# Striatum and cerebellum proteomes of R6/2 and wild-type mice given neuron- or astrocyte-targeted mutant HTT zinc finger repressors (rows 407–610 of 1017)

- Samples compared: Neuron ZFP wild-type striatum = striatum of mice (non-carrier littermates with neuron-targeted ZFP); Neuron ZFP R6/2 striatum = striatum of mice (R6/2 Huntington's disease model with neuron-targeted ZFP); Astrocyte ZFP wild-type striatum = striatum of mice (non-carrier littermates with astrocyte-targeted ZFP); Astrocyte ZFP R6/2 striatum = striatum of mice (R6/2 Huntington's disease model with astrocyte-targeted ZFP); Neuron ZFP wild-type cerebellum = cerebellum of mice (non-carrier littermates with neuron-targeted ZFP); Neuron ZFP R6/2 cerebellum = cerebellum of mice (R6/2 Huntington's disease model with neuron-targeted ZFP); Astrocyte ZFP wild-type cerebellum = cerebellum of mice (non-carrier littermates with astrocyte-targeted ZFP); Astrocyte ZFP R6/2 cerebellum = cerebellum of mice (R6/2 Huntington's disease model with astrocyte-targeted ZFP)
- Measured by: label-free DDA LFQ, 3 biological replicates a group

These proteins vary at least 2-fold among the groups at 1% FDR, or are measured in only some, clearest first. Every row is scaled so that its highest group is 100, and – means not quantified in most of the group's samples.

| gene | accession | description | Neuron ZFP wild-type striatum | Neuron ZFP R6/2 striatum | Astrocyte ZFP wild-type striatum | Astrocyte ZFP R6/2 striatum | Neuron ZFP wild-type cerebellum | Neuron ZFP R6/2 cerebellum | Astrocyte ZFP wild-type cerebellum | Astrocyte ZFP R6/2 cerebellum |
| --- | --- | --- | --- | --- | --- | --- | --- | --- | --- | --- |
| Mrpl2 | Q9D773 | Large ribosomal subunit protein uL2m | 100 | 78 | 21 | – | 45 | 32 | 42 | 93 |
| Sst | P60041 | Somatostatin | 100 | – | 71 | – | – | – | 19 | – |
| Sorbs2 | Q3UTJ2 | Sorbin and SH3 domain-containing protein 2 | 100 | 89 | 85 | 34 | – | – | – | – |
| Gphn | Q8BUV3 | Gephyrin | 100 | 67 | 69 | 64 | 50 | 39 | 60 | 35 |
| Myo18a | Q9JMH9 | Unconventional myosin-XVIIIa | 100 | 42 | 41 | 16 | 54 | 19 | 72 | 22 |
| Ndufb11 | O09111 | NADH dehydrogenase [ubiquinone] 1 beta subcomplex subunit 11, mitochondrial | 100 | 80 | 76 | 82 | 56 | 46 | 36 | 40 |
| Gna13 | P27601 | Guanine nucleotide-binding protein subunit alpha-13 | 26 | 22 | 37 | 28 | 100 | 73 | 68 | 95 |
| Epb41l1 | Q9Z2H5 | Band 4.1-like protein 1 | 90 | 93 | 93 | 100 | 42 | 53 | 51 | 42 |
| Rmdn3 | Q3UJU9 | Regulator of microtubule dynamics protein 3 | 24 | 37 | – | – | 97 | 69 | 100 | 83 |
| Itpka | Q8R071 | Inositol-trisphosphate 3-kinase A | 81 | 43 | 100 | – | 49 | – | 32 | – |
| Rpl35a | O55142 | Large ribosomal subunit protein eL33 | 57 | 49 | 57 | 51 | 49 | 96 | 22 | 100 |
| Sfpq | Q8VIJ6 | Splicing factor, proline- and glutamine-rich | 58 | 46 | 42 | 42 | 82 | 100 | 83 | 90 |
| Pip4k2b | Q80XI4 | Phosphatidylinositol 5-phosphate 4-kinase type-2 beta | 100 | 91 | 90 | 100 | 40 | 56 | 49 | 52 |
| Pfkm | P47857 | ATP-dependent 6-phosphofructokinase, muscle type | 51 | 51 | 58 | 44 | 100 | 71 | 76 | 67 |
| Pebp1 | P70296 | Phosphatidylethanolamine-binding protein 1 | 56 | 61 | 58 | 46 | 94 | 94 | 75 | 100 |
| Cadm1 | Q8R5M8 | Cell adhesion molecule 1 | 67 | 67 | 78 | 100 | – | 40 | 22 | 49 |
| Scp2 | P32020 | Sterol carrier protein 2 | 35 | 34 | 29 | 36 | 82 | 90 | 90 | 100 |
| Acat2 | Q8CAY6 | Acetyl-CoA acetyltransferase, cytosolic | 100 | 53 | 81 | 49 | 38 | 32 | 60 | 39 |
| Grm2 | Q14BI2 | Metabotropic glutamate receptor 2 | 77 | 100 | 97 | 27 | 27 | 45 | 32 | – |
| Tln2 | Q71LX4 | Talin-2 | 100 | 94 | 96 | 54 | 29 | 24 | 62 | 41 |
| Rph3a | P47708 | Rabphilin-3A | 62 | 61 | 100 | 42 | 99 | 75 | 85 | 54 |
| Acadl | P51174 | Long-chain specific acyl-CoA dehydrogenase, mitochondrial | 43 | 53 | 40 | 42 | 100 | 90 | 93 | 87 |
| Ctcf | Q61164 | Transcriptional repressor CTCF | – | – | – | – | 83 | 34 | 46 | 100 |
| Nucks1 | Q80XU3 | Nuclear ubiquitous casein and cyclin-dependent kinase substrate 1 | – | 29 | 41 | 54 | – | 100 | 24 | – |
| Nckap1 | P28660 | Nck-associated protein 1 | 100 | 92 | 90 | 84 | 40 | 46 | 52 | 50 |
| Llgl1 | Q80Y17 | Lethal(2) giant larvae protein homolog 1 | 44 | 35 | 39 | – | 100 | 71 | 98 | 85 |
| Arhgap1 | Q5FWK3 | Rho GTPase-activating protein 1 | 74 | 100 | 78 | 95 | 40 | 48 | 43 | 35 |
| Skt | A2AQ25 | Sickle tail protein | 100 | 16 | 49 | – | – | – | – | – |
| Cdh2 | P15116 | Cadherin-2 | 100 | 64 | 66 | 93 | 36 | 53 | 28 | 40 |
| Atp5me | Q06185 | ATP synthase F(0) complex subunit e, mitochondrial | 39 | 83 | 75 | 71 | 93 | 81 | 64 | 100 |
| Cacna1a | P97445 | Voltage-dependent P/Q-type calcium channel subunit alpha-1A | – | 21 | 24 | 18 | 100 | 48 | 28 | 23 |
| Gja1 | P23242 | Gap junction alpha-1 protein | 98 | 38 | 67 | 60 | 60 | 48 | 58 | 100 |
| Cldn11 | Q60771 | Claudin-11 | – | – | 100 | 28 | 31 | 30 | 22 | 39 |
| Erp29 | P57759 | Endoplasmic reticulum resident protein 29 | 72 | 53 | 25 | 42 | 100 | 40 | 92 | 26 |
| Fbxo2 | Q80UW2 | F-box only protein 2 | 100 | 48 | 65 | 29 | 81 | 51 | 92 | 32 |
| Hmga1 | P17095 | High mobility group protein HMG-I/HMG-Y | – | 38 | 28 | – | 46 | 100 | 29 | 71 |
| Fubp1 | Q91WJ8 | Far upstream element-binding protein 1 | 49 | 29 | – | – | 80 | 83 | 85 | 100 |
| Lancl2 | Q9JJK2 | LanC-like protein 2 | 26 | 71 | 73 | 70 | 100 | 87 | 64 | 84 |
| Hepacam | Q640R3 | Hepatic and glial cell adhesion molecule | 48 | 31 | 49 | 36 | 85 | 70 | 53 | 100 |
| Prkaca | P05132 | cAMP-dependent protein kinase catalytic subunit alpha | 58 | 59 | 82 | 100 | 28 | – | 23 | 35 |
| Cab39 | Q06138 | Calcium-binding protein 39 | – | 47 | 29 | – | 87 | 87 | 100 | 87 |
| Dgkb | Q6NS52 | Diacylglycerol kinase beta | 79 | 65 | 100 | 47 | – | – | – | – |
| Caskin1 | Q6P9K8 | Caskin-1 | 88 | 73 | 100 | 77 | 39 | 51 | 54 | 39 |
| Camsap3 | Q80VC9 | Calmodulin-regulated spectrin-associated protein 3 | 75 | 66 | 75 | 100 | – | – | 29 | – |
| Ap2b1 | Q9DBG3 | AP-2 complex subunit beta | 45 | 100 | 98 | 82 | 89 | 90 | 72 | 94 |
| Glud1 | P26443 | Glutamate dehydrogenase 1, mitochondrial | 49 | 59 | 48 | 56 | 100 | 74 | 95 | 72 |
| Prkcg | P63318 | Protein kinase C gamma type | 66 | 69 | 84 | 70 | 100 | 67 | 73 | 39 |
| Msn | P26041 | Moesin | 47 | 47 | 41 | 47 | 77 | 90 | 83 | 100 |
| Alad | P10518 | Delta-aminolevulinic acid dehydratase | 33 | 41 | 47 | 79 | 59 | 31 | 100 | 100 |
| Hrg | Q9ESB3 | Histidine-rich glycoprotein | – | – | – | – | 16 | – | – | 100 |
| Rbm3 | O89086 | RNA-binding protein 3 | 29 | 31 | 39 | 32 | 81 | 100 | 75 | 50 |
| Cadps | Q80TJ1 | Calcium-dependent secretion activator 1 | 38 | 74 | 71 | 67 | 92 | 91 | 100 | 81 |
| Psma6 | Q9QUM9 | Proteasome subunit alpha type-6 | 22 | 29 | 48 | – | 100 | 82 | 67 | 65 |
| Top2b | Q64511 | DNA topoisomerase 2-beta | – | – | – | – | 49 | 100 | 29 | 79 |
| Mapre1 | Q61166 | Microtubule-associated protein RP/EB family member 1 | 59 | 82 | 100 | 87 | 36 | 67 | 50 | 42 |
| Pacs1 | Q8K212 | Phosphofurin acidic cluster sorting protein 1 | 74 | 61 | 100 | 67 | 25 | 30 | 37 | 33 |
| Pdcd6 | P12815 | Programmed cell death protein 6 | 31 | 63 | 73 | 54 | 100 | 66 | 99 | 68 |
| Rab5c | P35278 | Ras-related protein Rab-5C | 33 | 67 | 90 | 91 | 90 | 100 | 77 | 100 |
| Gpd1l | Q3ULJ0 | Glycerol-3-phosphate dehydrogenase 1-like protein | 38 | 100 | 63 | 88 | 52 | 47 | 59 | 88 |
| Pak1 | O88643 | Serine/threonine-protein kinase PAK 1 | 100 | 77 | 91 | 82 | 61 | 41 | 71 | 53 |
| Slc44a1 | Q6X893 | Choline transporter-like protein 1 | 81 | 50 | 100 | 77 | 45 | 27 | 57 | 29 |
| Dgkg | Q91WG7 | Diacylglycerol kinase gamma | – | – | – | – | 74 | – | 100 | 26 |
| Lonp1 | Q8CGK3 | Lon protease homolog, mitochondrial | 29 | 68 | 80 | 43 | 98 | 52 | 100 | 66 |
| Tuba8 | Q9JJZ2 | Tubulin alpha-8 chain | – | – | – | – | 100 | 39 | 68 | 22 |
| Ndufa8 | Q9DCJ5 | NADH dehydrogenase [ubiquinone] 1 alpha subcomplex subunit 8 | 71 | 67 | 100 | 80 | 39 | 85 | 60 | 61 |
| Pcsk1n | Q9QXV0 | ProSAAS | 48 | – | 32 | 54 | 44 | 32 | 86 | 100 |
| Rbm39 | Q8VH51 | RNA-binding protein 39 | 32 | 58 | 35 | 42 | 100 | 68 | 93 | 70 |
| RTRAF | Q9CQE8 | RNA transcription, translation and transport factor protein | – | – | 25 | – | 60 | 94 | 65 | 100 |
| Sacm1l | Q9EP69 | Phosphatidylinositol-3-phosphatase SAC1 | 52 | 54 | 50 | 32 | 92 | 100 | 71 | 65 |
| Slc6a11 | P31650 | Sodium- and chloride-dependent GABA transporter 3 | 68 | 73 | 72 | 74 | 59 | 39 | 100 | 71 |
| Bcas3 | Q8CCN5 | BCAS3 microtubule associated cell migration factor | 91 | 81 | 56 | 100 | – | – | 33 | – |
| Gprin1 | Q3UNH4 | G protein-regulated inducer of neurite outgrowth 1 | 63 | 87 | 61 | 100 | 39 | 70 | 40 | 46 |
| Eif4a2 | P10630 | Eukaryotic initiation factor 4A-II | 42 | 71 | 38 | 70 | 73 | 67 | 55 | 100 |
| Coro1a | O89053 | Coronin-1A | 91 | 80 | 100 | 71 | 44 | 42 | 44 | 43 |
| Cse1l | Q9ERK4 | Exportin-2 | 34 | 35 | 26 | 25 | 100 | 84 | 64 | 84 |
| Grhpr | Q91Z53 | Glyoxylate reductase/hydroxypyruvate reductase | 100 | 71 | 73 | 85 | 47 | 41 | 78 | 39 |
| Ndufb7 | Q9CR61 | NADH dehydrogenase [ubiquinone] 1 beta subcomplex subunit 7 | 42 | 39 | 58 | 37 | 100 | 89 | 64 | 90 |
| Agk | Q9ESW4 | Acylglycerol kinase, mitochondrial | 29 | 90 | 69 | 100 | 51 | 68 | 24 | 69 |
| Wdr7 | Q920I9 | WD repeat-containing protein 7 | 38 | 100 | 85 | 91 | 65 | 75 | 81 | 91 |
| Anks1b | Q8BIZ1 | Ankyrin repeat and sterile alpha motif domain-containing protein 1B | 74 | 55 | 100 | 59 | – | – | – | – |
| Prph | P15331 | Peripherin | – | – | – | – | 46 | – | 100 | 23 |
| Uba2 | Q9Z1F9 | SUMO-activating enzyme subunit 2 | 37 | 20 | 32 | 47 | 76 | 100 | 39 | 78 |
| Gnb2 | P62880 | Guanine nucleotide-binding protein G(I)/G(S)/G(T) subunit beta-2 | 98 | 84 | 100 | 90 | 47 | 36 | 50 | 47 |
| Aqp4 | P55088 | Aquaporin-4 | 62 | 41 | 46 | 48 | 100 | 78 | 28 | 67 |
| Ptma | P26350 | Prothymosin alpha | 27 | 54 | 76 | – | – | 100 | – | 51 |
| Ncam2 | O35136 | Neural cell adhesion molecule 2 | 100 | 86 | 76 | 82 | 38 | 36 | 35 | 36 |
| Gpx1 | P11352 | Glutathione peroxidase 1 | 100 | 61 | 30 | 41 | 34 | 43 | 57 | 32 |
| Fbxl16 | A2RT62 | F-box/LRR-repeat protein 16 | 83 | 48 | 100 | 40 | – | – | – | – |
| Fbl | P35550 | rRNA 2'-O-methyltransferase fibrillarin | 59 | 69 | 29 | – | 74 | 100 | 44 | 77 |
| Psap | Q61207 | Prosaposin | 45 | 77 | 29 | 26 | 91 | 100 | 53 | 85 |
| Syn3 | Q8JZP2 | Synapsin-3 | 51 | 75 | 100 | 92 | 30 | 91 | 38 | 64 |
| Abhd12 | Q99LR1 | Lysophosphatidylserine lipase ABHD12 | 33 | 93 | 79 | 100 | 49 | 64 | 64 | 75 |
| Hnrnpa2b1 | O88569 | Heterogeneous nuclear ribonucleoproteins A2/B1 | 46 | 46 | 53 | 48 | 71 | 83 | 73 | 100 |
| Itfg1 | Q99KW9 | T-cell immunomodulatory protein | 86 | – | – | 100 | 27 | – | 60 | – |
| H1-2 | P15864 | Histone H1.2 | 33 | 62 | 53 | 94 | – | 100 | – | – |
| Phgdh | Q61753 | D-3-phosphoglycerate dehydrogenase | 100 | 63 | 70 | 66 | 44 | 47 | 51 | 50 |
| Hpcal4 | Q8BGZ1 | Hippocalcin-like protein 4 | 30 | 79 | 100 | 42 | – | – | – | – |
| Add1 | Q9QYC0 | Alpha-adducin | 97 | 89 | 90 | 100 | 46 | 57 | 56 | 55 |
| Chchd3 | Q9CRB9 | MICOS complex subunit Mic19 | 44 | 21 | 58 | – | 100 | 74 | 69 | 79 |
| Rps29 | P62274 | Small ribosomal subunit protein uS14 | 38 | 59 | 70 | 68 | 100 | 78 | 56 | 91 |
| Ywhah | P68510 | 14-3-3 protein eta | 100 | 47 | 61 | 45 | 85 | 58 | 61 | 54 |
| Adsl | P54822 | Adenylosuccinate lyase | – | 36 | 39 | 44 | 70 | 71 | 89 | 100 |
| Rap2b | P61226 | Ras-related protein Rap-2b | – | 78 | 79 | 100 | – | – | – | 25 |
| Syn2 | Q64332 | Synapsin-2 | 72 | 88 | 100 | 84 | 56 | 48 | 57 | 40 |
| Erp44 | Q9D1Q6 | Endoplasmic reticulum resident protein 44 | 31 | 64 | 74 | 57 | 75 | 72 | 100 | 72 |
| Plpp3 | Q99JY8 | Phospholipid phosphatase 3 | 100 | 40 | 73 | 85 | 39 | 40 | 59 | 34 |
| Ptprd | Q64487 | Receptor-type tyrosine-protein phosphatase delta | 60 | 43 | 100 | 41 | 31 | – | 40 | 23 |
| Septin11 | Q8C1B7 | Septin-11 | 62 | 100 | 92 | 87 | 70 | 61 | 67 | 44 |
| Erh | P84089 | Enhancer of rudimentary homolog | 49 | 51 | 46 | 63 | 33 | 100 | 35 | 65 |
| Dip2b | Q3UH60 | Disco-interacting protein 2 homolog B | 27 | 34 | 42 | 29 | 100 | 55 | 77 | 63 |
| Tubb5 | P99024 | Tubulin beta-5 chain | 98 | 99 | 100 | 88 | 63 | 46 | 55 | 52 |
| Atp1b1 | P14094 | Sodium/potassium-transporting ATPase subunit beta-1 | 50 | 93 | 77 | 100 | 67 | 92 | 56 | 92 |
| Ddx5 | Q61656 | Probable ATP-dependent RNA helicase DDX5 | 45 | 69 | 51 | 86 | 91 | 100 | 89 | 78 |
| Hyou1 | Q9JKR6 | Hypoxia up-regulated protein 1 | 100 | 61 | 83 | 58 | 35 | 39 | 57 | 44 |
| Serpina1c/Serpina1a | Q00896 | Alpha-1-antitrypsin 1-3 | – | 23 | 31 | – | 46 | 30 | 100 | – |
| Cnksr2 | Q80YA9 | Connector enhancer of kinase suppressor of ras 2 | 62 | 100 | 82 | – | 48 | 49 | 43 | 25 |
| Map1s | Q8C052 | Microtubule-associated protein 1S | 94 | 100 | 52 | 86 | 25 | – | 31 | 40 |
| Pip5k1c | O70161 | Phosphatidylinositol 4-phosphate 5-kinase type-1 gamma | 61 | 82 | 75 | 100 | 42 | 57 | 41 | 55 |
| Ppp1r11 | Q8K1L5 | E3 ubiquitin-protein ligase PPP1R11 | 72 | – | 100 | – | 35 | 89 | 43 | – |
| Rap1gap | A2ALS5 | Rap1 GTPase-activating protein 1 | 51 | 39 | 100 | – | 23 | – | 32 | 29 |
| Sh3gl2 | Q62420 | Endophilin-A1 | 100 | 74 | 67 | 56 | 70 | 51 | 76 | 47 |
| Syne1 | Q6ZWR6 | Nesprin-1 | – | – | – | – | 100 | 12 | 52 | 28 |
| Hdhd2 | Q3UGR5 | Haloacid dehalogenase-like hydrolase domain-containing protein 2 | 29 | 36 | 65 | 45 | 65 | 71 | 100 | 94 |
| Tmsb4x | P20065 | Thymosin beta-4 | 87 | 60 | 95 | 49 | 30 | 100 | 37 | 44 |
| Rps2 | P25444 | Small ribosomal subunit protein uS5 | 42 | 45 | 35 | 47 | 65 | 77 | 60 | 100 |
| Cntnap1 | O54991 | Contactin-associated protein 1 | 37 | 55 | 71 | 59 | 97 | 100 | 86 | 67 |
| Rplp0 | P14869 | Large ribosomal subunit protein uL10 | – | 44 | 35 | 41 | 61 | 82 | 60 | 100 |
| Auh | Q9JLZ3 | Methylglutaconyl-CoA hydratase, mitochondrial | 51 | 50 | 39 | 41 | 100 | 74 | 89 | 54 |
| Gria2 | P23819 | Glutamate receptor 2 | 100 | 83 | 91 | 62 | 62 | 52 | 32 | 34 |
| Septin4 | P28661 | Septin-4 | 44 | 48 | 52 | 53 | 91 | 97 | 86 | 100 |
| Idh1 | O88844 | Isocitrate dehydrogenase [NADP] cytoplasmic | 96 | 61 | 64 | 78 | 48 | 43 | 100 | 59 |
| Vdac1 | Q60932 | Non-selective voltage-gated ion channel VDAC1 | 100 | 96 | 91 | 89 | 75 | 75 | 49 | 62 |
| Hspa2 | P17156 | Heat shock-related 70 kDa protein 2 | 94 | 73 | 59 | 100 | 29 | 39 | 44 | 49 |
| Sod1 | P08228 | Superoxide dismutase [Cu-Zn] | 87 | 86 | 100 | 37 | 63 | 43 | 36 | 44 |
| Pkp4 | Q68FH0 | Plakophilin-4 | – | 25 | 28 | – | 64 | 100 | 80 | 79 |
| Aimp1 | P31230 | Aminoacyl tRNA synthase complex-interacting multifunctional protein 1 | 100 | 60 | 55 | 75 | 23 | 43 | 73 | 33 |
| Prnp | P04925 | Major prion protein | – | 67 | 100 | 46 | 58 | 54 | 31 | 84 |
| Kbtbd11 | Q8BNW9 | Kelch repeat and BTB domain-containing protein 11 | 100 | 76 | 62 | 86 | 51 | 46 | 84 | 37 |
| Gltp | Q9JL62 | Glycolipid transfer protein | 30 | 30 | 76 | 60 | 88 | 51 | 100 | 72 |
| Tppp3 | Q9CRB6 | Tubulin polymerization-promoting protein family member 3 | 67 | 38 | 36 | 39 | 64 | 49 | 100 | 42 |
| Fkbp1a | P26883 | Peptidyl-prolyl cis-trans isomerase FKBP1A | 56 | 71 | 98 | 62 | 67 | 63 | 43 | 100 |
| Slc12a2 | P55012 | Solute carrier family 12 member 2 | 54 | 43 | 61 | 69 | 99 | 91 | 99 | 100 |
| Gnb1 | P62874 | Guanine nucleotide-binding protein G(I)/G(S)/G(T) subunit beta-1 | 100 | 82 | 64 | 80 | 51 | 47 | 47 | 59 |
| Tpm3 | P21107 | Tropomyosin alpha-3 chain | 100 | 54 | 52 | 53 | 44 | 49 | 64 | 45 |
| Pi4ka | E9Q3L2 | Phosphatidylinositol 4-kinase alpha | 28 | 85 | 71 | – | 100 | 52 | 65 | 39 |
| Ptprs | B0V2N1 | Receptor-type tyrosine-protein phosphatase S | 54 | 72 | 100 | 54 | – | – | 17 | – |
| Slc16a1 | P53986 | Monocarboxylate transporter 1 | – | – | 29 | – | 52 | 75 | – | 100 |
| Actr2 | P61161 | Actin-related protein 2 | 100 | 89 | 95 | 98 | 52 | 50 | 60 | 44 |
| Negr1 | Q80Z24 | Neuronal growth regulator 1 | 80 | 97 | 91 | 100 | 42 | 54 | 66 | 58 |
| Fabp7 | P51880 | Fatty acid-binding protein, brain | 36 | 60 | – | – | 69 | 100 | 40 | 68 |
| Rack1 | P68040 | Small ribosomal subunit protein RACK1 | – | 37 | 37 | 34 | 94 | 95 | 43 | 100 |
| Isoc2a | P85094 | Isochorismatase domain-containing protein 2A | 36 | 41 | 33 | 33 | 66 | 55 | 100 | 79 |
| Ndufa7 | Q9Z1P6 | NADH dehydrogenase [ubiquinone] 1 alpha subcomplex subunit 7 | 100 | 61 | 94 | 74 | 41 | 73 | 51 | 55 |
| Luc7l | Q9CYI4 | Putative RNA-binding protein Luc7-like 1 | – | – | 26 | – | 85 | 46 | 59 | 100 |
| Kif5c | P28738 | Kinesin heavy chain isoform 5C | 43 | 75 | 65 | 68 | 80 | 68 | 100 | 72 |
| Atp1b3 | P97370 | Sodium/potassium-transporting ATPase subunit beta-3 | 41 | 31 | 64 | 44 | 68 | 100 | 35 | 78 |
| Nt5c | Q9JM14 | 5'(3')-deoxyribonucleotidase, cytosolic type | 92 | 65 | 33 | – | 61 | 57 | 100 | 31 |
| Ywhaq | P68254 | 14-3-3 protein theta | 69 | 46 | 60 | 48 | 81 | 78 | 42 | 100 |
| Hnrnpa1 | P49312 | Heterogeneous nuclear ribonucleoprotein A1 | 40 | 47 | 64 | 71 | 59 | 100 | 65 | 82 |
| Rtn1 | Q8K0T0 | Reticulon-1 | 43 | 64 | 80 | 81 | 82 | 100 | 72 | 79 |
| Kgd4 | Q9CQX8 | Alpha-ketoglutarate dehydrogenase component 4 | 100 | 97 | 84 | 94 | 52 | 65 | 55 | 43 |
| Prdx3 | P20108 | Thioredoxin-dependent peroxide reductase, mitochondrial | 39 | 62 | 55 | 63 | 96 | 77 | 100 | 72 |
| Atp6v0d1 | P51863 | V-type proton ATPase subunit d 1 | 49 | 98 | 98 | 100 | 82 | 88 | 86 | 88 |
| Prpf19 | Q99KP6 | Pre-mRNA-processing factor 19 | 47 | 43 | 35 | 48 | 72 | 100 | 62 | 87 |
| St13 | Q99L47 | Hsc70-interacting protein | 94 | 45 | 62 | 41 | 100 | 81 | 99 | 96 |
| Flot2 | Q60634 | Flotillin-2 | 48 | 100 | 70 | 91 | 54 | 53 | 22 | 91 |
| Brsk1 | Q5RJI5 | Serine/threonine-protein kinase BRSK1 | 76 | 60 | 100 | 63 | 45 | 35 | 28 | 40 |
| Rock2 | P70336 | Rho-associated protein kinase 2 | 82 | 66 | 100 | – | 46 | 38 | 63 | 33 |
| Ppp3cb | P48453 | Serine/threonine-protein phosphatase 2B catalytic subunit beta isoform | 69 | 92 | 97 | 100 | 45 | 76 | 36 | 60 |
| Pin1 | Q9QUR7 | Peptidyl-prolyl cis-trans isomerase NIMA-interacting 1 | 100 | 64 | 61 | 43 | 44 | 37 | 67 | 41 |
| Arf5 | P84084 | ADP-ribosylation factor 5 | – | 52 | 84 | 35 | 89 | 97 | 58 | 100 |
| Cyfip2 | Q5SQX6 | Cytoplasmic FMR1-interacting protein 2 | 69 | 87 | 100 | 81 | 51 | 57 | 43 | 52 |
| Copa | Q8CIE6 | Coatomer subunit alpha | 44 | 42 | 33 | 44 | 100 | 87 | 71 | 76 |
| Fis1 | Q9CQ92 | Mitochondrial fission 1 protein | – | 40 | 37 | 41 | 50 | 63 | 41 | 100 |
| Hprt1 | P00493 | Hypoxanthine-guanine phosphoribosyltransferase | 66 | 39 | 43 | 46 | 61 | 65 | 46 | 100 |
| Cadm4 | Q8R464 | Cell adhesion molecule 4 | 39 | 39 | 37 | 44 | 97 | 100 | 62 | 93 |
| Rab6b | P61294 | Ras-related protein Rab-6B | 42 | 69 | 85 | 57 | 65 | 100 | 48 | 67 |
| Arfgap1 | Q9EPJ9 | ADP-ribosylation factor GTPase-activating protein 1 | 49 | 92 | 100 | 85 | 42 | 57 | 21 | 39 |
| Blvra | Q9CY64 | Biliverdin reductase A | 34 | 40 | 56 | – | 100 | 83 | 90 | 51 |
| Dlgap4 | B1AZP2 | Disks large-associated protein 4 | 74 | 58 | 100 | 29 | – | – | 24 | – |
| Nherf1 | P70441 | Na(+)/H(+) exchange regulatory cofactor NHE-RF1 | 100 | 49 | 71 | 45 | 44 | 47 | 50 | 33 |
| Gsta4 | P24472 | Glutathione S-transferase A4 | 44 | 54 | 40 | 50 | 86 | 77 | 100 | 80 |
| Gnaz | O70443 | Guanine nucleotide-binding protein G(z) subunit alpha | 65 | 100 | 80 | 88 | 33 | 54 | 29 | 38 |
| Cttn | Q60598 | Src substrate cortactin | 100 | 60 | 69 | 53 | 48 | 59 | 66 | 31 |
| Dhx15 | O35286 | ATP-dependent RNA helicase DHX15 | – | 38 | 33 | 37 | 87 | 100 | 60 | 72 |
| Map2k1 | P31938 | Dual specificity mitogen-activated protein kinase kinase 1 | 43 | 95 | 100 | 82 | 53 | 44 | 49 | 56 |
| Mdh2 | P08249 | Malate dehydrogenase, mitochondrial | 100 | 82 | 68 | 75 | 67 | 49 | 70 | 51 |
| Ldha | P06151 | L-lactate dehydrogenase A chain | 65 | 71 | 100 | 76 | 60 | 49 | 56 | 59 |
| Slc6a3 | Q61327 | Sodium-dependent dopamine transporter | 36 | 43 | 100 | – | – | – | – | – |
| Naxd | Q9CZ42 | ATP-dependent (S)-NAD(P)H-hydrate dehydratase | 100 | 79 | 79 | 33 | 63 | 30 | 81 | 37 |
| Osbpl8 | B9EJ86 | Oxysterol-binding protein-related protein 8 | 49 | 43 | 100 | – | 44 | 32 | – | 34 |
| Lrrc57 | Q9D1G5 | Leucine-rich repeat-containing protein 57 | 67 | 100 | 39 | 58 | 46 | 21 | 42 | 36 |
| Exog | Q8C163 | Nuclease EXOG, mitochondrial | 85 | 64 | 75 | 100 | 35 | – | 43 | 33 |
| Aldh9a1 | Q9JLJ2 | 4-trimethylaminobutyraldehyde dehydrogenase | – | 32 | 43 | 42 | 100 | 90 | 56 | 59 |
| Nop58 | Q6DFW4 | Nucleolar protein 58 | 35 | 49 | – | – | 50 | 100 | 36 | 60 |
| Hk1 | P17710 | Hexokinase-1 | 50 | 91 | 80 | 75 | 87 | 100 | 72 | 94 |
| Hsp90b1 | P08113 | Endoplasmin | 64 | 63 | 73 | 43 | 94 | 67 | 100 | 76 |
| Ntrk2 | P15209 | BDNF/NT-3 growth factors receptor | 100 | 83 | 99 | 84 | 41 | 37 | 46 | 38 |
| Rasal1 | Q9Z268 | RasGAP-activating-like protein 1 | 100 | 58 | 68 | 69 | – | – | – | – |
| Slc25a12 | Q8BH59 | Electrogenic aspartate/glutamate antiporter SLC25A12, mitochondrial | 55 | 98 | 91 | 85 | 75 | 100 | 48 | 93 |
| Gnaq | P21279 | Guanine nucleotide-binding protein G(q) subunit alpha | 42 | 64 | 55 | 51 | 100 | 83 | 62 | 69 |
| Wdr47 | Q8CGF6 | WD repeat-containing protein 47 | 63 | 94 | 74 | 100 | 34 | – | 37 | 46 |
| Hnrnpll | Q921F4 | Heterogeneous nuclear ribonucleoprotein L-like | 34 | 35 | 32 | 52 | 76 | 100 | 59 | 98 |
| Eef1b | O70251 | Elongation factor 1-beta | 100 | 68 | 37 | 38 | 46 | 59 | 46 | 79 |